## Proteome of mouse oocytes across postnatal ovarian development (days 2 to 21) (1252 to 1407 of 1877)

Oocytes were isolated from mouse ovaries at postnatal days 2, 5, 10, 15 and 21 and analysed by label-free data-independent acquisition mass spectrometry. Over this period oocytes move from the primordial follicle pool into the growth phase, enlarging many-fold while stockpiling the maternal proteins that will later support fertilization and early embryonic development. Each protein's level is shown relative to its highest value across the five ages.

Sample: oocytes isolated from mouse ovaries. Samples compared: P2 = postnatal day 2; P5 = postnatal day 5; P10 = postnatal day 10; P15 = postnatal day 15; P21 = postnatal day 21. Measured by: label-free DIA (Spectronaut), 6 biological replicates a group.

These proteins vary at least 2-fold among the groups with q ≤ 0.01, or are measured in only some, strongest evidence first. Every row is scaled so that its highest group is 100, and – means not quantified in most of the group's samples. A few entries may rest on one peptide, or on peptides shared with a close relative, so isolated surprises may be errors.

• Kif3b Kinesin-like protein KIF3B [Q61771]	P2 = 37, P5 = 27, P10 = 23, P15 = 69, P21 = 100
• Tom1l2 TOM1-like protein 2 [Q5SRX1]	P2 = 36, P5 = 71, P10 = 61, P15 = 100, P21 = 91
• Rasa1 RAS p21 protein activator 1 [E9PYG6]	P2 = 43, P5 = 49, P10 = 71, P15 = 100, P21 = 86
• Fryl FRY-like transcription coactivator [F8VQ05]	P2 = 29, P5 = 82, P10 = 89, P15 = 100, P21 = 82
• Ptgfrn Prostaglandin F2 receptor negative regulator [Q9WV91]	P2 = 37, P5 = 80, P10 = 100, P15 = 79, P21 = 84
• Rbm44 RNA-binding protein 44 [Q3V089]	P2 = 31, P5 = 47, P10 = 100, P15 = 35, P21 = 43
• Hadhb Trifunctional enzyme subunit beta, mitochondrial [Q99JY0]	P2 = 100, P5 = 55, P10 = 45, P15 = 52, P21 = 47
• Higd1a HIG1 domain family member 1A, mitochondrial [Q9JLR9]	P2 = 36, P5 = 51, P10 = 46, P15 = 62, P21 = 100
• Mavs Mitochondrial antiviral-signaling protein [Q8VCF0]	P2 = 33, P5 = 47, P10 = 43, P15 = 73, P21 = 100
• Guf1 Translation factor Guf1, mitochondrial [Q8C3X4]	P2 = 14, P5 = 12, P10 = 22, P15 = 70, P21 = 100
• Nup35 Nucleoporin NUP35 [Q8R4R6]	P2 = 100, P5 = 53, P10 = 41, P15 = 81, P21 = 88
• Spast Spastin [Q9QYY8]	P2 = 27, P5 = 63, P10 = 58, P15 = 57, P21 = 100
• Arhgap1 Rho GTPase-activating protein 1 [A2AH25]	P2 = 92, P5 = 49, P10 = 45, P15 = 85, P21 = 100
• Ston2 Stonin-2 [Q8BZ60]	P2 = 31, P5 = 37, P10 = 61, P15 = 91, P21 = 100
• Mrpl48 Large ribosomal subunit protein mL48 [Q8JZS9]	P2 = 100, P5 = 63, P10 = 62, P15 = 32, P21 = 32
• Mycbp2 RCR-type E3 ubiquitin transferase [F6SMY7]	P2 = 38, P5 = 79, P10 = 100, P15 = 86, P21 = 76
• Pcmt1 Protein-L-isoaspartate O-methyltransferase [E0CYV0]	P2 = 63, P5 = 32, P10 = 39, P15 = 79, P21 = 100
• Cluh Clustered mitochondria protein homolog [A0A0R4J140]	P2 = 74, P5 = 100, P10 = 69, P15 = 42, P21 = 46
• Lyar Cell growth-regulating nucleolar protein [Q08288]	P2 = 100, P5 = 33, P10 = 29, P15 = 20, P21 = 34
• Ccdc12 Coiled-coil domain-containing protein 12 [Q8R344]	P2 = 100, P5 = 32, P10 = 22, P15 = 32, P21 = 51
• Ndufv2 NADH dehydrogenase [ubiquinone] flavoprotein 2, mitochondrial [Q9D6J6]	P2 = 100, P5 = 66, P10 = 58, P15 = 46, P21 = 35
• Rab11b Ras-related protein Rab-11B [P46638]	P2 = 42, P5 = 65, P10 = 80, P15 = 100, P21 = 90
• Atp6v1b2 V-type proton ATPase subunit B, brain isoform [P62814]	P2 = 77, P5 = 57, P10 = 47, P15 = 90, P21 = 100
• Arl3 ADP-ribosylation factor-like protein 3 [Q9WUL7]	P2 = 54, P5 = 41, P10 = 44, P15 = 86, P21 = 100
• Mrpl4 Large ribosomal subunit protein uL4m [Q9DCU6]	P2 = 100, P5 = 60, P10 = 58, P15 = 31, P21 = 29
• Arid1b AT-rich interactive domain-containing protein 1B [E9Q4N7]	P2 = 100, P5 = 88, P10 = 61, P15 = 42, P21 = 36
• Rab18 Ras-related protein Rab-18 [P35293]	P2 = 67, P5 = 100, P10 = 100, P15 = 50, P21 = 46
• Mthfd1 C-1-tetrahydrofolate synthase, cytoplasmic [Q922D8]	P2 = 46, P5 = 62, P10 = 63, P15 = 88, P21 = 100
• Usp47 Ubiquitin carboxyl-terminal hydrolase 47 [A0A1L1SV73]	P2 = 57, P5 = 100, P10 = 93, P15 = 55, P21 = 45
• Atg4b Cysteine protease ATG4B [Q8BGE6]	P2 = 100, P5 = 46, P10 = 27, P15 = 49, P21 = 67
• Sf3b5 Splicing factor 3B subunit 5 [Q923D4]	P2 = 100, P5 = 52, P10 = 48, P15 = 17, P21 = 11
• Cnpy3 Protein canopy homolog 3 [Q9DAU1]	P2 = 100, P5 = 41, P10 = 23, P15 = 18, P21 = 65
• Stau2 Double-stranded RNA-binding protein Staufen homolog 2 [Q8CJ67]	P2 = 59, P5 = 100, P10 = 97, P15 = 51, P21 = 32
• Prune1 Exopolyphosphatase PRUNE1 [Q8BIW1]	P2 = 49, P5 = 79, P10 = 82, P15 = 100, P21 = 99
• Snrpf Small nuclear ribonucleoprotein F [P62307]	P2 = 100, P5 = 55, P10 = 48, P15 = 35, P21 = 29
• Bzw1 eIF5-mimic protein 2 [Q9CQC6]	P2 = 100, P5 = 71, P10 = 88, P15 = 45, P21 = 45
• Mycbp c-Myc-binding protein [Q9EQS3]	P2 = 100, P5 = 75, P10 = 84, P15 = 42, P21 = 35
• Dtd2 D-aminoacyl-tRNA deacylase 2 [Q8BHA3]	P2 = 100, P5 = 43, P10 = 41, P15 = 47, P21 = 34
• Abhd16a Phosphatidylserine lipase ABHD16A [Q9Z1Q2]	P2 = 31, P5 = 46, P10 = 41, P15 = 91, P21 = 100
• Lin28a Protein lin-28 homolog A [Q8K3Y3]	P2 = 82, P5 = 100, P10 = 76, P15 = 48, P21 = 35
• Eps15 Epidermal growth factor receptor substrate 15 [P42567]	P2 = 31, P5 = 50, P10 = 86, P15 = 100, P21 = 96
• Mapk3 Mitogen-activated protein kinase 3 [Q63844]	P2 = 58, P5 = 45, P10 = 48, P15 = 90, P21 = 100
• Atg9a Autophagy-related protein 9A [Q68FE2]	P2 = 32, P5 = 88, P10 = 100, P15 = 95, P21 = 68
• Psmd4 26S proteasome non-ATPase regulatory subunit 4 [O35226]	P2 = 100, P5 = 56, P10 = 57, P15 = 44, P21 = 45
• Foxo3 Forkhead box protein O3 [Q9WVH4]	P2 = 100, P5 = 74, P10 = 38, P15 = 54, P21 = 35
• Nherf1 Na(+)/H(+) exchange regulatory cofactor NHE-RF1 [P70441]	P2 = 32, P5 = 74, P10 = 100, P15 = 42, P21 = 41
• Adprh ADP-ribosylhydrolase ARH1 [P54923]	P2 = 41, P5 = 77, P10 = 100, P15 = 99, P21 = 94
• Stx7 Syntaxin-7 [O70439]	P2 = 100, P5 = 46, P10 = 42, P15 = 39, P21 = 41
• Thop1 Thimet oligopeptidase [A0A0R4IZY0]	P2 = 31, P5 = 60, P10 = 81, P15 = 90, P21 = 100
• Ambra1 Activating molecule in BECN1-regulated autophagy protein 1 [A2AH22]	P2 = 21, P5 = 35, P10 = 65, P15 = 100, P21 = 51
• Wdr90 WD repeat-containing protein 90 [Q6ZPG2]	P2 = 100, P5 = 29, P10 = 22, P15 = 18, P21 = 23
• Hspbp1 Hsp70-binding protein 1 [Q99P31]	P2 = 43, P5 = 76, P10 = 85, P15 = 94, P21 = 100
• Cdc42bpb Serine/threonine-protein kinase MRCK beta [Q7TT50]	P2 = 31, P5 = 41, P10 = 61, P15 = 79, P21 = 100
• Eif1 Eukaryotic translation initiation factor 1 [P48024]	P2 = 100, P5 = 49, P10 = 42, P15 = 30, P21 = 40
• Mars1 Methionine--tRNA ligase, cytoplasmic [Q68FL6]	P2 = 100, P5 = 62, P10 = 56, P15 = 38, P21 = 47
• Lsm5 U6 snRNA-associated Sm-like protein LSm5 [P62322]	P2 = 37, P5 = 59, P10 = 70, P15 = 73, P21 = 100
• P3h1 Prolyl 3-hydroxylase 1 [Q3V1T4]	P2 = 43, P5 = 31, P10 = 42, P15 = 70, P21 = 100
• Farsa Phenylalanine--tRNA ligase alpha subunit [Q8C0C7]	P2 = 100, P5 = 48, P10 = 43, P15 = 42, P21 = 34
• Rps3 Small ribosomal subunit protein uS3 [P62908]	P2 = 100, P5 = 75, P10 = 62, P15 = 49, P21 = 48
• Ern1 Serine/threonine-protein kinase/endoribonuclease IRE1 [Q9EQY0]	P2 = 18, P5 = 49, P10 = 65, P15 = 93, P21 = 100
• Ndufa3 NADH dehydrogenase [ubiquinone] 1 alpha subcomplex subunit 3 [Q9CQ91]	P2 = 100, P5 = 75, P10 = 47, P15 = 25, P21 = 15
• Gm49804 Predicted gene, 49804 [A0A3B2W864]	P2 = 100, P5 = 77, P10 = 65, P15 = 39, P21 = 40
• Cbx1 Chromobox protein homolog 1 [P83917]	P2 = 100, P5 = 45, P10 = 39, P15 = 45, P21 = 45
• Ythdf3 YTH domain-containing family protein 3 [Q8BYK6]	P2 = 64, P5 = 100, P10 = 99, P15 = 50, P21 = 36
• Wdhd1 WD repeat and HMG-box DNA-binding protein 1 [P59328]	P2 = 68, P5 = 28, P10 = 32, P15 = 70, P21 = 100
• Mms19 MMS19 nucleotide excision repair protein homolog [Q9D071]	P2 = 49, P5 = 54, P10 = 60, P15 = 88, P21 = 100
• Nin Ninein [Q61043]	P2 = 100, P5 = 50, P10 = 24, P15 = 46, P21 = 88
• Arln Sarcoplasmic/endoplasmic reticulum calcium ATPase regulator ARLN [Q99M08]	P2 = 19, P5 = 26, P10 = 25, P15 = 51, P21 = 100
• Emc2 ER membrane protein complex subunit 2 [Q9CRD2]	P2 = 100, P5 = 61, P10 = 45, P15 = 33, P21 = 24
• Spa17 Sperm surface protein Sp17 [Q62252]	P2 = 100, P5 = 32, P10 = 27, P15 = 51, P21 = 67
• Esyt2 Extended synaptotagmin-2 [Q3TZZ7]	P2 = 30, P5 = 100, P10 = 93, P15 = 45, P21 = 41
• Ascc1 Activating signal cointegrator 1 complex subunit 1 [Q9D8Z1]	P2 = 100, P5 = 73, P10 = 63, P15 = 38, P21 = 23
• Dnaja3 DnaJ homolog subfamily A member 3, mitochondrial [Q99M87]	P2 = 85, P5 = 50, P10 = 49, P15 = 79, P21 = 100
• Copg1 Coatomer subunit gamma-1 [Q9QZE5]	P2 = 49, P5 = 89, P10 = 100, P15 = 86, P21 = 92
• Sart1 U4/U6.U5 tri-snRNP-associated protein 1 [Q9Z315]	P2 = 100, P5 = 90, P10 = 74, P15 = 26, P21 = 15
• Cryz Quinone oxidoreductase [P47199]	P2 = 100, P5 = 57, P10 = 47, P15 = 42, P21 = 41
• Lsm14a Protein LSM14 homolog A [Q8K2F8]	P2 = 44, P5 = 52, P10 = 59, P15 = 100, P21 = 96
• Ldha L-lactate dehydrogenase A chain [P06151]	P2 = 69, P5 = 40, P10 = 53, P15 = 93, P21 = 100
• Clic4 Chloride intracellular channel protein 4 [Q9QYB1]	P2 = 42, P5 = 62, P10 = 60, P15 = 89, P21 = 100
• Lrrc59 Leucine-rich repeat-containing protein 59 [Q922Q8]	P2 = 100, P5 = 78, P10 = 67, P15 = 50, P21 = 64
• Uqcrfs1 Cytochrome b-c1 complex subunit Rieske, mitochondrial [Q9CR68]	P2 = 100, P5 = 60, P10 = 58, P15 = 50, P21 = 44
• Atp6ap2 Renin receptor [Q9CYN9]	P2 = 47, P5 = 54, P10 = 47, P15 = 70, P21 = 100
• Tcn2 Transcobalamin-2 [O88968]	P2 = 31, P5 = 59, P10 = 78, P15 = 83, P21 = 100
• Pdcd5 Programmed cell death protein 5 [P56812]	P2 = 57, P5 = 47, P10 = 50, P15 = 76, P21 = 100
• Rpl17 Large ribosomal subunit protein uL22 [Q9CPR4]	P2 = 100, P5 = 92, P10 = 74, P15 = 52, P21 = 46
• Dr1 Protein Dr1 [Q91WV0]	P2 = 82, P5 = 74, P10 = 100, P15 = 54, P21 = 34
• Cope Coatomer subunit epsilon [O89079]	P2 = 48, P5 = 71, P10 = 81, P15 = 83, P21 = 100
• Taf7 Transcription initiation factor TFIID subunit 7 [Q9R1C0]	P2 = 33, P5 = 73, P10 = 100, P15 = 90, P21 = 58
• Rps6 Small ribosomal subunit protein eS6 [P62754]	P2 = 100, P5 = 78, P10 = 65, P15 = 49, P21 = 44
• Gnpda1 Glucosamine-6-phosphate deaminase 1 [O88958]	P2 = 34, P5 = 30, P10 = 54, P15 = 100, P21 = 80
• Ndufa10 NADH dehydrogenase [ubiquinone] 1 alpha subcomplex subunit 10, mitochondrial [Q99LC3]	P2 = 100, P5 = 71, P10 = 63, P15 = 50, P21 = 46
• Ciapin1 Anamorsin [Q8WTY4]	P2 = 100, P5 = 99, P10 = 76, P15 = 52, P21 = 39
• Cyb5r3 NADH-cytochrome b5 reductase 3 [Q9DCN2]	P2 = 52, P5 = 49, P10 = 54, P15 = 91, P21 = 100
• Scamp1 Secretory carrier-associated membrane protein 1 [Q8K021]	P2 = 55, P5 = 100, P10 = 90, P15 = 34, P21 = 32
• Cyc1 Cytochrome c1, heme protein, mitochondrial [Q9D0M3]	P2 = 100, P5 = 69, P10 = 54, P15 = 49, P21 = 49
• Kif4 Chromosome-associated kinesin KIF4 [P33174]	P2 = 100, P5 = 76, P10 = 40, P15 = 46, P21 = 39
• Stbd1 Starch-binding domain-containing protein 1 [Q8C7E7]	P2 = 22, P5 = 24, P10 = 55, P15 = 76, P21 = 100
• Hnrnpul2 Heterogeneous nuclear ribonucleoprotein U-like protein 2 [Q00PI9]	P2 = 68, P5 = 100, P10 = 96, P15 = 67, P21 = 47
• Dst Dystonin [S4R1P5]	P2 = 41, P5 = 91, P10 = 100, P15 = 43, P21 = 44
• Derl2 Derlin-2 [Q8BNI4]	P2 = 33, P5 = 57, P10 = 64, P15 = 86, P21 = 100
• Kgd4 Alpha-ketoglutarate dehydrogenase component 4 [Q9CQX8]	P2 = 29, P5 = 51, P10 = 57, P15 = 71, P21 = 100
• Eml4 EMAP-like protein 4 [A7ISP9]	P2 = 100, P5 = 89, P10 = 80, P15 = 30, P21 = 33
• Pdap1 28 kDa heat- and acid-stable phosphoprotein [Q3UHX2]	P2 = 100, P5 = 79, P10 = 63, P15 = 45, P21 = 39
• Atp6v1e1 V-type proton ATPase subunit E 1 [P50518]	P2 = 67, P5 = 55, P10 = 49, P15 = 89, P21 = 100
• Rest RE1-silencing transcription factor [Q8VIG1]	P2 = 27, P5 = 66, P10 = 90, P15 = 100, P21 = 54
• Cdk5rap3 CDK5 regulatory subunit-associated protein 3 [Q99LM2]	P2 = 100, P5 = 75, P10 = 77, P15 = 33, P21 = 37
• Ssrp1 FACT complex subunit SSRP1 [Q08943]	P2 = 100, P5 = 50, P10 = 47, P15 = 51, P21 = 50
• Afdn Afadin [Q9QZQ1]	P2 = 47, P5 = 76, P10 = 100, P15 = 81, P21 = 72
• Rock2 Rho-associated protein kinase 2 [P70336]	P2 = 40, P5 = 42, P10 = 78, P15 = 94, P21 = 100
• Gxylt1 Glucoside xylosyltransferase 1 [Q3UHH8]	P2 = 25, P5 = 60, P10 = 64, P15 = 87, P21 = 100
• Ndufc2 NADH dehydrogenase [ubiquinone] 1 subunit C2 [Q9CQ54]	P2 = 100, P5 = 79, P10 = 67, P15 = 51, P21 = 48
• Strn4 Striatin-4 [P58404]	P2 = 44, P5 = 100, P10 = 95, P15 = 57, P21 = 40
• Nfu1 NFU1 iron-sulfur cluster scaffold homolog, mitochondrial [Q9QZ23]	P2 = 100, P5 = 55, P10 = 34, P15 = 40, P21 = 38
• Rps10 Small ribosomal subunit protein eS10 [P63325]	P2 = 100, P5 = 55, P10 = 38, P15 = 17, P21 = 16
• Rabggta Geranylgeranyl transferase type-2 subunit alpha [Q9JHK4]	P2 = 50, P5 = 43, P10 = 45, P15 = 71, P21 = 100
• Celf1 CUGBP Elav-like family member 1 [P28659]	P2 = 49, P5 = 70, P10 = 100, P15 = 45, P21 = 30
• Farp1 FERM, ARHGEF and pleckstrin domain-containing protein 1 [F8VPU2]	P2 = 41, P5 = 99, P10 = 100, P15 = 94, P21 = 98
• Wipi2 WD repeat domain phosphoinositide-interacting protein 2 [Q80W47]	P2 = 38, P5 = 57, P10 = 65, P15 = 100, P21 = 82
• Zranb2 Zinc finger Ran-binding domain-containing protein 2 [Q9R020]	P2 = 100, P5 = 97, P10 = 87, P15 = 53, P21 = 44
• Pcm1 Pericentriolar material 1 protein [Q9R0L6]	P2 = 100, P5 = 40, P10 = 52, P15 = 36, P21 = 32
• Gart Trifunctional purine biosynthetic protein adenosine-3 [Q64737]	P2 = 100, P5 = 87, P10 = 80, P15 = 63, P21 = 44
• Luc7l3 Luc7-like protein 3 [Q5SUF2]	P2 = 100, P5 = 56, P10 = 48, P15 = 23, P21 = 43
• Pard3 Partitioning defective 3 homolog [Q99NH2]	P2 = 45, P5 = 89, P10 = 100, P15 = 75, P21 = 41
• Epb41l5 Band 4.1-like protein 5 [Q8BGS1]	P2 = 32, P5 = 56, P10 = 72, P15 = 100, P21 = 73
• Cfl1 Cofilin-1 [P18760]	P2 = 48, P5 = 65, P10 = 71, P15 = 96, P21 = 100
• Camsap1 Calmodulin-regulated spectrin-associated protein 1 [A2AHC3]	P2 = 29, P5 = 71, P10 = 68, P15 = 69, P21 = 100
• Sec13 Protein SEC13 homolog [Q9D1M0]	P2 = 48, P5 = 51, P10 = 53, P15 = 81, P21 = 100
• Jak1 Tyrosine-protein kinase [B1ASP2]	P2 = 100, P5 = 31, P10 = 27, P15 = 59, P21 = 59
• Exosc1 Exosome complex component CSL4 [Q9DAA6]	P2 = 100, P5 = 35, P10 = 43, P15 = 64, P21 = 71
• Akr7a2 Aflatoxin B1 aldehyde reductase member 2 [Q8CG76]	P2 = 49, P5 = 65, P10 = 69, P15 = 93, P21 = 100
• Mat2a S-adenosylmethionine synthase isoform type-2 [Q3THS6]	P2 = 100, P5 = 49, P10 = 44, P15 = 42, P21 = 54
• Snap29 Synaptosomal-associated protein 29 [Q9ERB0]	P2 = 28, P5 = 61, P10 = 53, P15 = 70, P21 = 100
• Ddx23 RNA helicase [D3Z0M9]	P2 = 100, P5 = 66, P10 = 58, P15 = 52, P21 = 48
• Ehd4 EH domain-containing protein 4 [Q9EQP2]	P2 = 43, P5 = 98, P10 = 97, P15 = 93, P21 = 100
• Rps6kb2 Ribosomal protein S6 kinase beta-2 [Q9Z1M4]	P2 = 52, P5 = 35, P10 = 29, P15 = 66, P21 = 100
• Rad23b UV excision repair protein RAD23 homolog B [P54728]	P2 = 43, P5 = 70, P10 = 83, P15 = 100, P21 = 94
• Sptbn1 Spectrin beta chain, non-erythrocytic 1 [Q62261]	P2 = 84, P5 = 100, P10 = 66, P15 = 51, P21 = 39
• Coa3 Cytochrome c oxidase assembly factor 3 homolog, mitochondrial [Q9D2R6]	P2 = 67, P5 = 100, P10 = 82, P15 = 39, P21 = 32
• Atp6v1f V-type proton ATPase subunit F [Q9D1K2]	P2 = 66, P5 = 45, P10 = 34, P15 = 73, P21 = 100
• Exd2 Exonuclease 3'-5' domain-containing protein 2 [Q8VEG4]	P2 = 60, P5 = 37, P10 = 50, P15 = 100, P21 = 97
• Cars2 Probable cysteine--tRNA ligase, mitochondrial [Q8BYM8]	P2 = 100, P5 = 53, P10 = 51, P15 = 45, P21 = 44
• Rmdn3 Regulator of microtubule dynamics protein 3 [Q3UJU9]	P2 = 63, P5 = 42, P10 = 50, P15 = 81, P21 = 100
• Cdh1 Cadherin-1 [P09803]	P2 = 36, P5 = 88, P10 = 65, P15 = 100, P21 = 94
• Rab35 Ras-related protein Rab-35 [Q6PHN9]	P2 = 50, P5 = 41, P10 = 52, P15 = 100, P21 = 89
• Mrpl23 Large ribosomal subunit protein uL23m [O35972]	P2 = 100, P5 = 56, P10 = 53, P15 = 24, P21 = 19
• Clip1 CAP-Gly domain-containing linker protein 1 [Q922J3]	P2 = 33, P5 = 86, P10 = 100, P15 = 71, P21 = 45
• Aldh6a1 Methylmalonate-semialdehyde/malonate-semialdehyde dehydrogenase [acylating], mitochondrial [Q9EQ20]	P2 = 61, P5 = 48, P10 = 58, P15 = 86, P21 = 100
• Ctnnd1 Catenin delta-1 [P30999]	P2 = 34, P5 = 29, P10 = 53, P15 = 100, P21 = 64
• Sucla2 Succinate--CoA ligase [ADP-forming] subunit beta, mitochondrial [Q9Z2I9]	P2 = 100, P5 = 57, P10 = 51, P15 = 48, P21 = 52
• Pin1 Peptidyl-prolyl cis-trans isomerase NIMA-interacting 1 [Q9QUR7]	P2 = 100, P5 = 40, P10 = 29, P15 = 48, P21 = 34
• Arfip1 Arfaptin-1 [G5E8V9]	P2 = 33, P5 = 81, P10 = 100, P15 = 91, P21 = 79
• Ddrgk1 DDRGK domain-containing protein 1 [Q80WW9]	P2 = 100, P5 = 92, P10 = 91, P15 = 44, P21 = 28
• Ube2n Ubiquitin-conjugating enzyme E2 N [P61089]	P2 = 100, P5 = 60, P10 = 56, P15 = 47, P21 = 46
• Slc16a1 Monocarboxylate transporter 1 [P53986]	P2 = 23, P5 = 33, P10 = 56, P15 = 100, P21 = 68
• Nup188 Nucleoporin NUP188 [Q6ZQH8]	P2 = 100, P5 = 46, P10 = 41, P15 = 63, P21 = 79
• Spcs3 Signal peptidase complex subunit 3 [Q6ZWQ7]	P2 = 100, P5 = 81, P10 = 70, P15 = 52, P21 = 26